Shoot metabolites of Arabidopsis thaliana accessions Col-0, Bur-0 and Cvi-0 under mild drought, nitrogen deficiency and both combined

Plants of three natural Arabidopsis accessions were grown on an automated phenotyping platform. Each accession received one of four regimes: well watered with ample nitrate, mild drought with lowered soil water content, well watered with a tenfold weaker nitrate solution, or both stresses together. Under the combined stress a smaller volume of a moderately dilute nitrate solution was given, so these plants received about as much total nitrate as the low-nitrogen plants but less water. Polar metabolites were extracted from whole shoots, derivatized and measured by gas chromatography–mass spectrometry.

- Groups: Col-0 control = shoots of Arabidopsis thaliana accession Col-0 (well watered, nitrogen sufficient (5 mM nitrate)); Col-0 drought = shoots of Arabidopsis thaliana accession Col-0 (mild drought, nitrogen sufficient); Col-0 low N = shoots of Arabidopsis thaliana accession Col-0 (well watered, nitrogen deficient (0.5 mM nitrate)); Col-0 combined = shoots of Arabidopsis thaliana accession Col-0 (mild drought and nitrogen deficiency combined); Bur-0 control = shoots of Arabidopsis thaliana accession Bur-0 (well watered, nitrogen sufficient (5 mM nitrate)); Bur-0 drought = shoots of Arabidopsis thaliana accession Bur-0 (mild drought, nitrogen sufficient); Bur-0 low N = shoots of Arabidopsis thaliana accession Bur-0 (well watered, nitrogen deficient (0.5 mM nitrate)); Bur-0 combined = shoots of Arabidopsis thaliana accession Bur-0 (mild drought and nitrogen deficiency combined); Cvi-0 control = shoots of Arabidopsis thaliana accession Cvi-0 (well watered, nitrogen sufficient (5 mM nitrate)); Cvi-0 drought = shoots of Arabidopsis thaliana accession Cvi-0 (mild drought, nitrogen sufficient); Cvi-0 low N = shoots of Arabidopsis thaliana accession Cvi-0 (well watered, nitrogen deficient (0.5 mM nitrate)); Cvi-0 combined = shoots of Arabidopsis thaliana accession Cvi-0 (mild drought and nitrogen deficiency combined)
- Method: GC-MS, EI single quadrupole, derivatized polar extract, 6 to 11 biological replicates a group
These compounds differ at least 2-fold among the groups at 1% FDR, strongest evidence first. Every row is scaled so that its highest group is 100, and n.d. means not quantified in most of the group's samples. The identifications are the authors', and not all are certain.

molecule	Col-0 control	Col-0 drought	Col-0 low N	Col-0 combined	Bur-0 control	Bur-0 drought	Bur-0 low N	Bur-0 combined	Cvi-0 control	Cvi-0 drought	Cvi-0 low N	Cvi-0 combined
Caffeic acid	4	3	3	3	100	63	59	43	3	2	4	<1
Agmatine	55	100	5	42	17	35	2	9	38	39	5	13
Phosphoric acid	7	3	13	2	18	2	39	7	31	7	100	25
Sinigrin	4	4	4	3	15	14	20	10	43	32	100	54
Inositol 1-phosphate	8	4	27	8	13	9	77	23	28	16	100	42
Threonine	65	100	32	70	95	90	28	53	40	36	6	23
Digalactosylglycerol	19	12	80	22	18	14	100	36	7	6	53	14
Glycine	45	33	7	13	100	70	11	20	95	67	12	31
Glutamine	63	65	15	44	99	96	7	32	100	83	14	41
trans-Aconitic acid	13	8	28	10	32	13	50	23	64	37	100	66
Galactinol	19	23	100	66	8	21	48	75	8	16	97	39
Indole-3-acetonitrile	40	44	100	62	23	35	48	56	10	8	27	16
Raffinose	14	14	100	53	12	22	74	79	8	14	92	42
Asparagine	62	67	13	30	83	62	9	19	100	79	16	40
Sedoheptulose 7-phosphate	11	8	22	8	24	11	81	19	54	24	100	28
2-Oxoglutaric acid	19	11	50	20	40	19	100	50	67	36	92	67
Arginine	59	46	13	28	100	80	16	27	58	42	10	22
Sulfite	27	11	41	14	52	14	72	27	70	29	100	65
Glucose 6-phosphate	18	10	25	9	47	13	67	21	82	40	100	42
Homoserine	76	79	16	40	100	80	15	27	56	39	14	23
Fructose	16	14	50	41	27	19	70	54	19	17	100	41
Maleic acid	18	13	74	37	54	39	100	72	52	46	70	70
Nicotinic acid	32	39	53	70	42	70	81	100	17	17	35	27
FA 18:3	94	100	56	98	58	70	23	32	30	36	20	16
Glucuronic acid	59	57	88	60	50	53	100	64	19	18	36	22
Alanine	64	69	19	49	95	100	25	51	66	57	26	46
Putrescine	69	100	23	54	44	48	16	22	54	56	17	22
Glycerophosphoglycerol	26	19	79	44	64	32	100	91	53	28	91	68
Glycerol 3-phosphate	21	16	65	35	36	30	100	57	50	35	94	60
2-Isopropylmalic acid	56	54	17	38	100	96	32	35	49	37	22	25
Ribulose 5-phosphate	13	11	31	11	18	10	74	21	59	29	100	38
Tyramine	72	79	63	87	25	27	22	26	75	73	95	100
Ferulic acid	22	11	11	11	100	62	47	32	16	16	16	11
Glyceric acid	23	22	37	33	49	53	100	78	34	31	48	31
Glycerophosphoinositol	25	14	57	28	44	19	88	49	49	25	100	62
Fumaric acid	25	35	73	80	33	53	81	100	34	42	71	70
myo-Inositol	34	42	100	80	27	40	76	79	25	28	71	48
Levoglucosan	26	39	26	47	39	54	17	46	69	100	16	36
Citramalic acid	26	28	36	43	39	60	58	58	71	77	92	100
Succinic acid	29	27	57	50	32	37	100	83	40	45	79	75
Glucose	28	35	72	74	45	48	85	100	43	37	85	61
Ribose 5-phosphate	22	17	34	17	34	20	79	24	58	35	100	39
Citric acid	22	22	47	24	26	29	60	37	51	44	100	64
Erythronic acid	46	49	100	82	35	45	82	67	34	27	70	44
Oleic acid	86	100	51	94	43	64	23	27	23	25	6	16
Galactose	36	34	100	53	33	37	90	65	43	41	95	52
Malic acid	30	31	52	45	76	66	99	65	58	57	100	78
Trehalose	48	38	77	58	59	64	100	90	38	32	57	49
Serine	56	68	48	85	72	83	70	100	44	38	36	50
Mannose	43	47	100	85	43	51	92	81	36	32	55	43
Proline	17	100	13	36	42	83	22	93	21	36	14	42
Glycerol	91	98	69	100	72	79	34	56	47	42	38	38
Histidine	50	50	100	100	50	50	100	100	50	50	100	100
Ribonic acid	62	64	100	81	45	46	85	67	47	41	91	59
Pentonic acid	62	63	100	83	41	45	85	68	45	40	95	58
Galactonic acid	40	42	60	51	46	53	91	76	58	54	100	65
Sucrose	45	48	74	61	64	57	91	85	75	59	100	79
Isoleucine	81	100	71	89	68	76	58	79	55	55	37	63
Cholesterol	67	65	64	100	49	88	98	86	31	32	35	40
Campesterol	80	88	84	100	80	98	93	96	54	63	58	48
Gluconic acid	49	51	78	62	52	61	98	82	60	57	100	69
Palmitelaidic acid	95	100	46	82	51	58	42	45	40	37	24	26
alpha-Tocopherol	56	61	92	81	37	51	87	81	54	53	100	71
scyllo-Inositol	47	33	100	100	33	67	100	67	67	67	100	67
Pyruvic acid	62	55	39	65	100	90	69	78	60	49	54	52
Aspartic acid	77	58	47	53	100	83	56	62	99	91	75	88
Palmitoleic acid	77	68	82	100	66	73	43	62	59	55	41	50
Lysine	99	100	50	76	91	97	47	62	97	91	45	67
Tyrosine	50	46	69	54	85	88	73	69	100	85	69	85
Galactosylglycerol	96	97	84	74	68	76	72	43	59	56	100	51
Rhamnose	49	57	57	71	57	57	57	71	71	78	100	86
Aminoadipic acid	77	45	45	45	45	55	45	45	100	77	89	89
O-Acetylserine	71	89	56	85	76	100	58	76	71	73	45	54
Valine	69	86	49	68	87	100	59	76	77	72	58	66
Leucine	58	77	65	62	92	100	85	100	54	50	46	54
GABA	68	82	61	82	71	66	89	100	64	39	54	54
Salicylic acid	99	67	100	83	67	67	67	50	50	33	67	33
Cysteine	48	49	52	55	100	83	70	80	66	62	53	60
Erythritol	61	75	61	75	50	75	50	75	100	100	75	75
Ribose	52	50	53	69	50	63	78	63	72	75	100	81
Threonic acid	48	74	90	92	57	94	100	87	59	77	98	70
Ethanolamine	54	62	50	81	57	86	47	58	100	51	93	64
Maltose	77	63	100	98	46	80	98	86	71	63	92	69

In all three accessions, glutamine, asparagine, arginine and homoserine drop sharply under nitrogen deficiency alone. This is the expected depletion of nitrogen-rich amino acids when nitrate is scarce. Galactinol and raffinose are higher under low nitrogen than under mild drought alone in every accession, and in Bur-0 they are highest under the combined stress. Phosphorylated sugars such as glucose 6-phosphate, ribulose 5-phosphate and sedoheptulose 7-phosphate are highest in nitrogen-deficient Cvi-0. Caffeic acid is high only in Bur-0, in all four conditions, which points to a difference between the accessions rather than a stress response.